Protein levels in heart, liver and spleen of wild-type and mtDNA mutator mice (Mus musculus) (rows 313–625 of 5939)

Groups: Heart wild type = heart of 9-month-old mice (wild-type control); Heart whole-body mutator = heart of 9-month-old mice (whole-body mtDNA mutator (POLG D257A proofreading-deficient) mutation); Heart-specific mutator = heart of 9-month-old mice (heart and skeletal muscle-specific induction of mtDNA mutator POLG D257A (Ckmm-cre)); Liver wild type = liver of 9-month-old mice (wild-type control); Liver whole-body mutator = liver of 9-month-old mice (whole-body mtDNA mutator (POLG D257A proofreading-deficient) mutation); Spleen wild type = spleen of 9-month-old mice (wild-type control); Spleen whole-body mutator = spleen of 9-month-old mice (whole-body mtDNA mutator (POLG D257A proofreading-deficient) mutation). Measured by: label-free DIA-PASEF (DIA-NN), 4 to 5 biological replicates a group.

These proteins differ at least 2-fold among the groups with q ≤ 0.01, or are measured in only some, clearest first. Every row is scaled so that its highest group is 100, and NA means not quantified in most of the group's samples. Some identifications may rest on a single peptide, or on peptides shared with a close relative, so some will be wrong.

symbol,protein name,Heart wild type,Heart whole-body mutator,Heart-specific mutator,Liver wild type,Liver whole-body mutator,Spleen wild type,Spleen whole-body mutator
Acad8,"Isobutyryl-CoA dehydrogenase, mitochondrial",80,93,89,76,100,6,11
Steap4,Metalloreductase STEAP4,33,37,33,63,100,5,5
Ptprc,Receptor-type tyrosine-protein phosphatase C,3,3,3,5,5,100,45
Eci2,Enoyl-CoA delta isomerase 2,89,100,87,58,94,5,12
Gnmt,Glycine N-methyltransferase,<1,<1,1,100,95,<1,<1
Aadac,Arylacetamide deacetylase,NA,NA,1,100,74,1,<1
Klhdc8a,Kelch domain-containing protein 8A,100,95,93,14,18,3,4
Art3,Ecto-ADP-ribosyltransferase 3,100,96,84,3,3,3,2
Acat2,"Acetyl-CoA acetyltransferase, cytosolic",2,2,4,100,94,4,4
Sec14l2,SEC14-like protein 2,2,2,2,100,82,2,3
Pbld1,Phenazine biosynthesis-like domain-containing protein 1,2,2,2,100,100,3,1
Mccc1,"Methylcrotonoyl-CoA carboxylase subunit alpha, mitochondrial",100,72,88,50,56,6,10
Gm12258,Predicted gene 12258,97,100,87,22,25,4,5
Glul,Glutamine synthetase,3,3,3,68,100,3,3
Slc25a12,"Electrogenic aspartate/glutamate antiporter SLC25A12, mitochondrial",100,90,93,7,8,5,6
Kyat1,Kynurenine--oxoglutarate transaminase 1,45,45,47,100,97,6,6
Ftcd,Formimidoyltransferase-cyclodeaminase,NA,<1,2,100,67,2,2
Armh1,Armadillo-like helical domain containing 1,78,100,54,3,3,2,2
Cyp2d10,Cytochrome P450 2D10,NA,<1,<1,100,90,<1,<1
Glyat,Glycine N-acyltransferase,2,1,2,86,100,1,<1
Fundc2,FUN14 domain-containing protein 2,100,93,99,6,7,14,21
Hsd17b4,Peroxisomal multifunctional enzyme type 2,16,14,15,90,100,7,7
Mdh2,"Malate dehydrogenase, mitochondrial",99,97,100,16,22,6,8
Agpat2,1-acyl-sn-glycerol-3-phosphate acyltransferase beta,19,15,18,100,63,6,7
Mccc2,"Methylcrotonoyl-CoA carboxylase beta chain, mitochondrial",100,83,95,51,59,6,11
Dhrs4,Dehydrogenase/reductase SDR family member 4,99,99,100,78,92,7,9
Gk,Glycerol kinase,35,37,39,81,100,6,7
Abhd14b,Putative protein-lysine deacylase ABHD14B,7,6,7,100,96,7,6
Cyp2e1,Cytochrome P450 2E1,NA,<1,1,79,100,<1,<1
Fahd2a,"Oxaloacetate tautomerase Fahd2a, mitochondrial",100,87,99,38,43,5,7
Plin4,Perilipin-4,100,88,86,8,10,6,4
Gys1,"Glycogen [starch] synthase, muscle",100,75,85,6,7,6,11
Hsd11b1,11-beta-hydroxysteroid dehydrogenase 1,3,3,3,100,81,7,11
Fam162a,Protein FAM162A,86,100,78,20,20,5,7
Krt18,"Keratin, type I cytoskeletal 18",1,2,1,80,100,3,1
Lgals9,Galectin-9,6,7,7,96,100,13,26
Ndufab1,"Acyl carrier protein, mitochondrial",100,85,89,17,12,3,3
Fam210a,Protein FAM210A,100,87,89,24,23,6,9
Pcyt2,Ethanolamine-phosphate cytidylyltransferase,15,13,15,94,100,8,6
Bbox1,Gamma-butyrobetaine dioxygenase,NA,NA,NA,100,91,5,1
Palmd,Palmdelphin,77,100,79,23,24,3,3
Sdr39u1,Epimerase family protein SDR39U1,92,100,89,14,17,6,6
Lpl,Lipoprotein lipase,95,96,100,5,4,4,2
Aldoa,Fructose-bisphosphate aldolase A,96,100,96,7,8,17,18
Rmdn2,Regulator of microtubule dynamics protein 2,10,11,15,100,99,4,5
Ugt2b17,UDP-glucuronosyltransferase 2B17,1,1,2,100,66,2,1
Cyp2c68,"Cytochrome P450, family 2, subfamily c, polypeptide 68",NA,NA,NA,58,100,2,<1
Slc37a4,"Solute carrier family 37 (glucose-6-phosphate transporter), member 4",7,7,7,99,100,5,4
Coq5,"2-methoxy-6-polyprenyl-1,4-benzoquinol methylase, mitochondrial",81,100,92,16,19,6,9
Atp5mk,"ATP synthase F(0) complex subunit k, mitochondrial",96,98,100,20,26,7,8
Oxnad1,Oxidoreductase NAD-binding domain-containing protein 1,100,94,99,22,25,6,9
Samm50,Sorting and assembly machinery component 50 homolog,88,87,100,20,23,4,7
Mtatp6,ATP synthase F(0) complex subunit a,100,95,90,21,26,4,6
Romo1,Reactive oxygen species modulator 1,97,100,76,29,34,3,5
Pck2,"Phosphoenolpyruvate carboxykinase [GTP], mitochondrial",8,18,10,5,11,41,100
Mtco1,Cytochrome c oxidase subunit 1,100,64,67,15,8,4,2
Slc25a42,Mitochondrial coenzyme A transporter SLC25A42,95,87,100,53,56,8,4
Glud1,"Glutamate dehydrogenase 1, mitochondrial",13,14,15,72,100,7,9
Nudt8,Mitochondrial coenzyme A diphosphatase NUDT8,71,100,84,22,29,6,10
Stard10,START domain-containing protein 10,3,3,3,100,89,7,4
Lcn2,Neutrophil gelatinase-associated lipocalin,2,2,2,2,9,53,100
Atp5mj,"ATP synthase F(0) complex subunit j, mitochondrial",98,100,98,27,37,5,7
Gsta3,Glutathione S-transferase A3,2,2,3,100,76,4,5
Rgn,Regucalcin,<1,<1,3,100,89,<1,<1
Pccb,"Propionyl-CoA carboxylase beta chain, mitochondrial",100,76,96,56,70,6,11
Naprt,Nicotinate phosphoribosyltransferase,15,15,16,93,100,7,7
Gja1,Gap junction alpha-1 protein,100,84,86,3,NA,2,4
Flnc,Filamin-C,92,89,100,3,3,3,3
Mtnd4,NADH-ubiquinone oxidoreductase chain 4,100,71,69,18,13,4,3
Atp1a2,Sodium/potassium-transporting ATPase subunit alpha-2,100,81,79,10,NA,6,4
4931406C07Rik,RIKEN cDNA 4931406C07 gene,4,6,5,100,78,12,12
2310061I04Rik,RIKEN cDNA 2310061I04 gene,90,93,100,16,25,3,10
Cryz,Quinone oxidoreductase,14,13,15,98,100,8,8
Thy1,Thy-1 membrane glycoprotein,28,25,24,7,2,100,35
Ndufb2,"NADH dehydrogenase [ubiquinone] 1 beta subcomplex subunit 2, mitochondrial",100,78,72,12,10,4,2
Smim20,Small integral membrane protein 20,100,95,90,15,21,7,9
Nudt12,NAD-capped RNA hydrolase NUDT12,30,23,30,95,100,5,8
Mcee,"Methylmalonyl-CoA epimerase, mitochondrial",99,73,100,45,49,5,7
Cox6a2,"Cytochrome c oxidase subunit 6A2, mitochondrial",100,73,83,1,NA,NA,NA
Mgst3,"Glutathione S-transferase 3, mitochondrial",100,96,100,14,16,4,7
Slc25a4,ADP/ATP translocase 1,99,97,100,15,12,6,8
Slc25a1,"Tricarboxylate transport protein, mitochondrial",3,5,4,85,100,7,13
Csad,Cysteine sulfinic acid decarboxylase,2,2,2,100,66,4,3
L2hgdh,"L-2-hydroxyglutarate dehydrogenase, mitochondrial",97,97,100,62,77,7,12
Ahcy,Adenosylhomocysteinase,5,5,5,100,96,11,7
Lamc1,Laminin subunit gamma-1,100,90,88,4,4,5,3
Mtarc2,Mitochondrial amidoxime reducing component 2,11,13,11,88,100,8,10
Rmdn1,Regulator of microtubule dynamics protein 1,87,100,85,51,57,8,12
Uqcrb,Cytochrome b-c1 complex subunit 7,100,100,95,17,16,5,4
Pon1,Serum paraoxonase/arylesterase 1,11,13,16,100,62,5,3
Cox5a,"Cytochrome c oxidase subunit 5A, mitochondrial",100,79,88,21,11,6,3
Hcls1,Hematopoietic lineage cell-specific protein,3,4,4,5,5,100,49
Abcb8,Mitochondrial potassium channel ATP-binding subunit,63,85,100,15,17,2,4
Atp5pd,"ATP synthase peripheral stalk subunit d, mitochondrial",100,100,95,22,25,5,8
Elane,Neutrophil elastase,<1,<1,NA,1,11,23,100
Atp5f1e,"ATP synthase F(1) complex subunit epsilon, mitochondrial",96,100,95,22,26,5,7
Adk,Adenosine kinase,14,14,14,92,100,8,6
Cox7a2,"Cytochrome c oxidase subunit 7A2, mitochondrial",100,70,86,75,39,9,5
Tmod1,Tropomodulin-1,82,84,100,6,9,5,6
Gstt2,Glutathione S-transferase theta-2,6,7,8,60,100,14,8
Cacna2d1,Voltage-dependent calcium channel subunit alpha-2/delta-1,100,66,78,7,7,15,11
Acot2,"Acyl-coenzyme A thioesterase 2, mitochondrial",76,100,75,14,20,6,7
Pacsin3,Protein kinase C and casein kinase II substrate protein 3,84,100,82,45,52,4,4
Ebp,"3-beta-hydroxysteroid-Delta(8),Delta(7)-isomerase",4,5,5,100,89,8,6
Cat,Catalase,10,10,11,100,91,7,7
Jph2,Junctophilin-2,96,100,94,5,NA,2,2
H6pd,GDH/6PGL endoplasmic bifunctional protein,8,10,9,79,100,16,27
Ephx1,Epoxide hydrolase 1,7,9,8,100,84,13,8
Pdia5,Protein disulfide-isomerase A5,7,7,6,88,100,11,10
Tmt1b,Thiol S-methyltransferase TMT1B,NA,NA,NA,91,100,2,<1
Fahd1,"Oxaloacetate tautomerase FAHD1, mitochondrial",65,100,71,57,60,6,8
Fbp1,"Fructose-1,6-bisphosphatase 1",<1,<1,2,96,100,1,<1
Tpmt,Thiopurine S-methyltransferase,7,7,8,100,58,7,6
Pcca,"Propionyl-CoA carboxylase alpha chain, mitochondrial",99,75,100,56,72,7,13
Dbt,"Lipoamide acyltransferase component of branched-chain alpha-keto acid dehydrogenase complex, mitochondrial",97,75,100,80,94,7,12
Pter,N-acetyltaurine hydrolase,16,14,17,91,100,7,6
Gckr,Glucokinase regulatory protein,13,12,10,87,100,2,<1
Acaa1a,"3-ketoacyl-CoA thiolase A, peroxisomal",10,9,10,100,72,5,5
Hint2,Adenosine 5'-monophosphoramidase HINT2,98,98,100,62,79,7,9
Fabp4,"Fatty acid-binding protein, adipocyte",89,100,79,5,10,5,7
Pdp1,"[Pyruvate dehydrogenase [acetyl-transferring]]-phosphatase 1, mitochondrial",94,85,100,6,7,16,15
Pld4,5'-3' exonuclease PLD4,4,3,4,12,13,100,54
Ugt1a6b,UDP-glucuronosyltransferase,NA,1,1,100,65,1,3
Apobec2,C->U-editing enzyme APOBEC-2,91,90,100,3,NA,NA,NA
Uchl1,Ubiquitin carboxyl-terminal hydrolase isozyme L1,57,100,59,4,4,27,11
Iqgap2,Ras GTPase-activating-like protein IQGAP2,3,5,6,98,100,8,10
Lyrm7,Complex III assembly factor LYRM7,98,100,96,13,10,4,6
Immt,MICOS complex subunit Mic60,100,84,99,20,23,5,9
Plp2,Proteolipid protein 2,81,100,83,7,7,55,39
Mybpc3,"Myosin-binding protein C, cardiac-type",100,78,87,1,<1,2,2
Afg1l,AFG1-like ATPase,100,93,88,18,20,7,8
Hmgcl,"Hydroxymethylglutaryl-CoA lyase, mitochondrial",25,30,28,83,100,7,8
Ddc,Aromatic-L-amino-acid decarboxylase,9,10,10,100,72,4,4
Gstt1,Glutathione S-transferase theta-1,6,6,6,100,88,13,11
Kmo,Kynurenine 3-monooxygenase,NA,NA,<1,97,100,4,2
Lsp1,Lymphocyte-specific protein 1,3,4,3,3,4,100,34
Shmt1,"Serine hydroxymethyltransferase, cytosolic",4,6,5,100,78,4,5
Gpx1,Glutathione peroxidase 1,6,8,8,100,84,27,26
Mpc1,Mitochondrial pyruvate carrier 1,100,78,89,29,43,3,4
Hibch,"3-hydroxyisobutyryl-CoA hydrolase, mitochondrial",94,100,98,37,44,7,9
Akr1c19,"Aldo-keto reductase family 1, member C19",NA,2,3,100,81,3,2
Dnaja4,DnaJ homolog subfamily A member 4,96,100,90,9,8,12,18
Higd1a,"HIG1 domain family member 1A, mitochondrial",100,77,88,20,19,3,7
Acsm5,"Acyl-coenzyme A synthetase ACSM5, mitochondrial",19,19,22,79,100,7,3
Lyz2,Lysozyme C-2,3,4,3,5,11,100,72
Dmgdh,"Dimethylglycine dehydrogenase, mitochondrial",3,1,1,90,100,2,<1
Cyp2c29,Cytochrome P450 2C29,NA,NA,1,100,60,1,<1
Bphl,Serine hydrolase BPHL,42,38,45,95,100,6,8
Aox1,Aldehyde oxidase 1,19,16,18,100,61,9,5
Lmo7,LIM domain only 7,84,100,89,21,23,8,6
Opa3,Optic atrophy 3 protein homolog,94,81,100,32,44,7,9
Gstm1,Glutathione S-transferase Mu 1,24,27,26,100,91,7,7
Apool,MICOS complex subunit Mic27,86,88,100,28,32,7,9
Krt8,"Keratin, type II cytoskeletal 8",1,<1,1,76,100,2,1
Synpo,Synaptopodin,100,100,88,9,7,19,15
Cav2,Caveolin-2,99,91,100,7,4,14,7
Nebl,LIM zinc-binding domain-containing Nebulette,81,82,100,3,6,NA,<1
Slc2a4,"Solute carrier family 2, facilitated glucose transporter member 4",95,100,95,NA,NA,NA,3
Mpdu1,Mannose-P-dolichol utilization defect 1 protein,8,10,10,100,91,26,23
Nadk2,"NAD kinase 2, mitochondrial",31,34,31,87,100,9,11
Mmut,"Methylmalonyl-CoA mutase, mitochondrial",100,77,99,87,93,9,13
Gm56451,"Predicted gene, 56451",77,94,100,17,18,7,7
Pptc7,Protein phosphatase PTC7 homolog,76,100,82,9,13,14,9
Gmpr,GMP reductase 1,99,100,91,8,9,12,18
Reep5,Receptor expression-enhancing protein,100,90,99,7,6,19,18
Fabp1,"Fatty acid-binding protein, liver",<1,1,4,100,82,5,3
Hk1,Hexokinase-1,82,100,85,7,11,26,32
Dcxr,L-xylulose reductase,6,4,6,100,76,9,13
Acadsb,"Short/branched chain specific acyl-CoA dehydrogenase, mitochondrial",94,71,100,54,53,7,15
Ddah1,"N(G),N(G)-dimethylarginine dimethylaminohydrolase 1",6,7,7,100,74,4,9
Slc30a9,"Proton-coupled zinc antiporter SLC30A9, mitochondrial",94,100,97,18,24,7,13
Sh3bgrl3,SH3 domain-binding glutamic acid-rich-like protein 3,6,8,6,6,6,100,51
Gclc,Glutamate--cysteine ligase catalytic subunit,6,7,7,100,78,11,11
Aldh1a1,Aldehyde dehydrogenase 1A1,3,3,4,100,66,5,4
Bag3,BAG family molecular chaperone regulator 3,100,96,93,29,13,5,5
Ppa2,"Inorganic pyrophosphatase 2, mitochondrial",83,100,91,34,43,9,10
Trim72,Tripartite motif-containing protein 72,100,84,98,3,<1,<1,<1
Sdhc,"Succinate dehydrogenase cytochrome b560 subunit, mitochondrial",100,93,94,28,35,5,9
Mapt,Microtubule-associated protein tau,100,88,78,8,5,8,4
Fdps,Farnesyl pyrophosphate synthase,5,5,6,89,100,9,11
Akr1b1,Aldo-keto reductase family 1 member B1,100,73,94,7,7,47,27
Gpam,"Glycerol-3-phosphate acyltransferase 1, mitochondrial",23,21,25,100,78,6,4
Bhmt,Betaine--homocysteine S-methyltransferase 1,<1,<1,5,100,61,<1,<1
Vdac1,Non-selective voltage-gated ion channel VDAC1,98,84,100,24,24,7,11
Cyp2c37,Cytochrome P450 2C37,NA,NA,1,92,100,1,<1
Gstt3,Glutathione S-transferase theta-3,5,7,7,100,67,7,6
Tmt1a,Methyltransferase like 7A1,16,13,17,100,85,10,8
Cd36,Platelet glycoprotein 4,89,100,77,8,6,10,6
Dhdh,"Trans-1,2-dihydrobenzene-1,2-diol dehydrogenase",21,19,23,97,100,10,7
Aldh9a1,4-trimethylaminobutyraldehyde dehydrogenase,7,10,8,94,100,18,21
Mtx2,Metaxin-2,81,91,100,26,32,5,7
Msra,Mitochondrial peptide methionine sulfoxide reductase,39,35,39,97,100,10,9
Lama4,Laminin subunit alpha-4,92,100,89,12,9,10,7
Decr2,"Peroxisomal 2,4-dienoyl-CoA reductase [(3E)-enoyl-CoA-producing]",7,5,5,73,100,1,1
Ahsp,Alpha-hemoglobin-stabilizing protein,2,6,2,1,5,47,100
Dmac2l,"ATP synthase subunit s, mitochondrial",75,100,82,16,28,7,12
Arhgdib,Rho GDP-dissociation inhibitor 2,7,10,7,7,10,100,68
Gls2,"Glutaminase liver isoform, mitochondrial",NA,NA,2,82,100,3,1
Gldc,"Glycine dehydrogenase (decarboxylating), mitochondrial",NA,NA,NA,76,100,6,1
Thnsl2,Threonine synthase-like 2,19,20,21,100,84,11,7
Phgdh,D-3-phosphoglycerate dehydrogenase,4,11,6,2,7,48,100
Ugt1a5,UDP-glucuronosyltransferase,NA,NA,2,88,100,16,<1
Txlnb,Beta-taxilin,93,88,100,8,NA,2,NA
Scp2,Sterol carrier protein 2,8,9,9,100,91,4,4
Akr1a1,Aldo-keto reductase family 1 member A1,9,12,11,100,90,22,21
Nid1,Nidogen-1,100,80,84,4,4,6,4
Cotl1,Coactosin-like protein,5,6,5,10,14,100,48
Stmn1,Stathmin,6,7,8,4,4,62,100
Pkm,Pyruvate kinase PKM,100,96,94,6,11,31,27
Cbr4,3-oxoacyl-[acyl-carrier-protein] reductase,88,100,80,60,81,8,10
Hsd3b3,3 beta-hydroxysteroid dehydrogenase/Delta 5-->4-isomerase type 3,NA,NA,NA,100,62,6,2
Sfxn1,Sideroflexin-1,6,10,8,100,80,26,43
Calb2,Calretinin,100,57,80,18,13,NA,2
Ces1,Liver carboxylesterase 1,NA,NA,2,100,69,3,1
Coasy,Bifunctional coenzyme A synthase,12,12,14,100,99,11,13
Cand2,Cullin-associated NEDD8-dissociated protein 2,100,73,93,10,8,7,5
Acy3,N-acyl-aromatic-L-amino acid amidohydrolase (carboxylate-forming),33,35,32,100,72,7,8
Rida,2-iminobutanoate/2-iminopropanoate deaminase,1,2,7,100,78,3,4
Acss2,"Acetyl-coenzyme A synthetase, cytoplasmic",8,7,9,100,63,7,7
Timmdc1,"Complex I assembly factor TIMMDC1, mitochondrial",97,95,100,25,34,7,10
Pld3,5'-3' exonuclease PLD3,8,8,9,17,27,100,92
Akr1c13,Aldo-keto reductase family 1 member C13,4,1,2,100,73,9,7
Abat,"4-aminobutyrate aminotransferase, mitochondrial",28,7,26,93,100,6,9
Slc7a5,Large neutral amino acids transporter small subunit 1,7,11,7,4,6,27,100
Ttn,Titin,71,75,100,2,3,1,4
Ivd,"Isovaleryl-CoA dehydrogenase, mitochondrial",97,68,100,34,40,6,10
Acsm1,"Acyl-coenzyme A synthetase ACSM1, mitochondrial",NA,NA,1,82,100,3,1
Coro1a,Coronin-1A,3,4,3,3,4,100,44
Atp1a1,Sodium/potassium-transporting ATPase subunit alpha-1,100,77,84,29,28,10,10
Cars2,"Probable cysteine--tRNA ligase, mitochondrial",97,97,100,18,22,9,15
Sub1,Activated RNA polymerase II transcriptional coactivator p15,8,7,8,13,12,100,47
Cox7a2l,"Cytochrome c oxidase subunit 7A2-like, mitochondrial",96,100,97,29,33,8,11
Nt5dc3,5'-nucleotidase domain-containing protein 3,100,92,93,13,15,9,12
Mup3,Major urinary protein 3,5,4,6,100,48,2,<1
Chchd3,MICOS complex subunit Mic19,91,100,99,22,23,5,8
Uqcc1,Ubiquinol-cytochrome c reductase complex assembly factor 1,82,92,100,15,23,7,14
Mthfd1,"C-1-tetrahydrofolate synthase, cytoplasmic",10,10,10,100,76,16,37
Cyp2c67,"Cytochrome P450, family 2, subfamily c, polypeptide 67",NA,<1,<1,71,100,<1,<1
Lactb2,Endoribonuclease LACTB2,11,14,14,100,91,8,9
Ugt2b1,UDP-glucuronosyltransferase,1,<1,2,100,54,2,1
Ugp2,UTP--glucose-1-phosphate uridylyltransferase,47,62,45,100,100,9,8
Papss2,Bifunctional 3'-phosphoadenosine 5'-phosphosulfate synthase 2,6,7,7,100,85,8,9
Ppp1r12b,Protein phosphatase 1 regulatory subunit 12B,100,90,99,6,4,23,18
Ndufaf4,NADH dehydrogenase [ubiquinone] 1 alpha subcomplex assembly factor 4,91,100,90,24,31,9,11
Epm2a,Laforin,92,100,94,77,82,8,8
Tmem126a,Transmembrane protein 126A,98,94,100,41,46,7,9
Taco1,Translational activator of cytochrome c oxidase 1,97,100,100,36,43,8,10
Cyp3a13,Cytochrome P450 3A13,NA,NA,NA,95,100,2,1
Dsg2,Desmoglein-2,85,100,83,44,44,6,NA
Dnajc28,DnaJ homolog subfamily C member 28,100,99,95,15,19,12,4
Mpo,Myeloperoxidase,NA,2,2,3,10,21,100
Nipsnap3b,Protein NipSnap homolog 3B,4,10,7,66,100,20,24
A730089K16Rik,Uncharacterized protein,100,86,77,21,21,3,5
Cap2,Adenylyl cyclase-associated protein 2,96,98,100,4,NA,10,9
Iba57,"Iron-sulfur cluster assembly factor IBA57, mitochondrial",91,100,95,20,27,9,11
Sephs2,"Selenide, water dikinase 2",7,8,8,100,88,7,7
Arhgap25,Rho GTPase-activating protein 25,8,10,8,8,9,100,64
Tagln,Transgelin,16,21,13,3,5,100,65
Aass,"Alpha-aminoadipic semialdehyde synthase, mitochondrial",3,<1,2,55,100,2,<1
Mrps36,Mitochondrial ribosomal protein S36,92,77,100,15,15,7,7
Qdpr,Dihydropteridine reductase,21,19,23,100,81,10,9
Q8VE95,UPF0598 protein C8orf82 homolog,96,100,97,26,35,8,10
Synpo2,Synaptopodin-2,99,76,100,8,6,37,27
Nat8f1,N-acetyltransferase 8 (GCN5-related) family member 1,NA,NA,NA,100,70,3,<1
Hsd17b8,(3R)-3-hydroxyacyl-CoA dehydrogenase,93,99,100,55,76,9,10
Crot,Peroxisomal carnitine O-octanoyltransferase,8,8,8,81,100,9,8
Hmgcs1,"Hydroxymethylglutaryl-CoA synthase, cytoplasmic",11,10,12,72,100,9,7
Acad10,Acyl-CoA dehydrogenase family member 10,100,74,69,24,39,4,7
Iyd,Iodotyrosine deiodinase 1,NA,NA,NA,91,100,NA,<1
Ctse,Cathepsin E,3,4,3,NA,6,38,100
Rtn2,Reticulon-2,100,69,99,NA,NA,3,3
Crip2,Cysteine-rich protein 2,100,100,90,13,15,14,9
Il16,Pro-interleukin-16,8,8,9,10,9,100,53
Mtarc1,Mitochondrial amidoxime-reducing component 1,NA,NA,NA,100,89,11,2
Pgm1,Phosphoglucomutase-1,93,96,87,100,94,12,9
Bin2,Bridging integrator 2,4,7,4,5,7,87,100
Dglucy,"D-glutamate cyclase, mitochondrial",94,70,100,54,47,10,10
Pdlim2,PDZ and LIM domain protein 2,3,4,4,4,7,100,58
Serhl,Serine hydrolase-like protein,97,100,90,22,27,8,13
Aco1,Cytoplasmic aconitate hydratase,15,15,15,100,87,14,12
Agxt2,"Alanine--glyoxylate aminotransferase 2, mitochondrial",NA,NA,4,77,100,7,2
Lipa,Lysosomal acid lipase/cholesteryl ester hydrolase,7,7,10,100,83,87,55
Pdk1,"[Pyruvate dehydrogenase (acetyl-transferring)] kinase isozyme 1, mitochondrial",81,100,89,21,23,8,9
Hsd17b10,3-hydroxyacyl-CoA dehydrogenase type-2,98,100,100,81,87,10,16
Dmd,Dystrophin,93,98,100,27,23,8,7
Ngp,Neutrophilic granule protein,3,2,2,2,9,39,100
Tufm,"Elongation factor Tu, mitochondrial",90,100,95,27,33,10,12
Chpt1,Cholinephosphotransferase 1,100,80,91,58,44,8,9
Pfn2,Profilin-2,100,71,95,10,6,25,16
Akap1,"A-kinase anchor protein 1, mitochondrial",100,84,96,67,60,8,22
Rbm38,RNA-binding protein 38,93,91,100,6,7,40,78
Hspb1,Heat shock protein beta-1,100,78,88,4,8,19,12
Aifm1,"Apoptosis-inducing factor 1, mitochondrial",90,98,100,74,85,10,15
Gstm6,Glutathione S-transferase Mu 6,10,9,10,100,66,5,3
Ehd4,EH domain-containing protein 4,77,100,69,9,11,32,33
Bnip3,BCL2/adenovirus E1B 19 kDa protein-interacting protein 3,68,100,64,26,42,5,6
Slc27a5,Long-chain fatty acid transport protein 5,NA,NA,8,97,100,5,<1
H1-5,Histone H1.5,6,10,7,4,6,100,96
Por,NADPH--cytochrome P450 reductase,11,11,11,70,100,12,13
Ltf,Lactotransferrin,7,7,7,6,20,49,100
Nmnat3,Nicotinamide/nicotinic acid mononucleotide adenylyltransferase 3,94,100,96,21,23,10,16
Tkt,Transketolase,9,12,10,100,93,79,80
Bcam,Basal cell adhesion molecule,87,100,93,10,7,21,13
Thbs1,Thrombospondin-1,4,18,4,2,7,33,100
Suclg2,"Succinate--CoA ligase [GDP-forming] subunit beta, mitochondrial",43,55,50,78,100,10,14
Lonp2,"Lon protease homolog 2, peroxisomal",13,12,15,100,83,8,8
Grhpr,Glyoxylate reductase/hydroxypyruvate reductase,33,35,34,100,98,11,11
Etfrf1,Electron transfer flavoprotein regulatory factor 1,100,99,100,23,28,NA,5
Cyp2f2,Cytochrome P450 2F2,NA,<1,<1,100,34,3,<1
Lrpprc,"Leucine-rich PPR motif-containing protein, mitochondrial",89,94,100,33,40,9,19
Ank2,Ankyrin-2,85,75,100,8,10,8,6
Gne,Bifunctional UDP-N-acetylglucosamine 2-epimerase/N-acetylmannosamine kinase,8,8,8,100,86,19,21
Cacnb2,Voltage-dependent L-type calcium channel subunit beta-2,100,91,99,NA,NA,8,4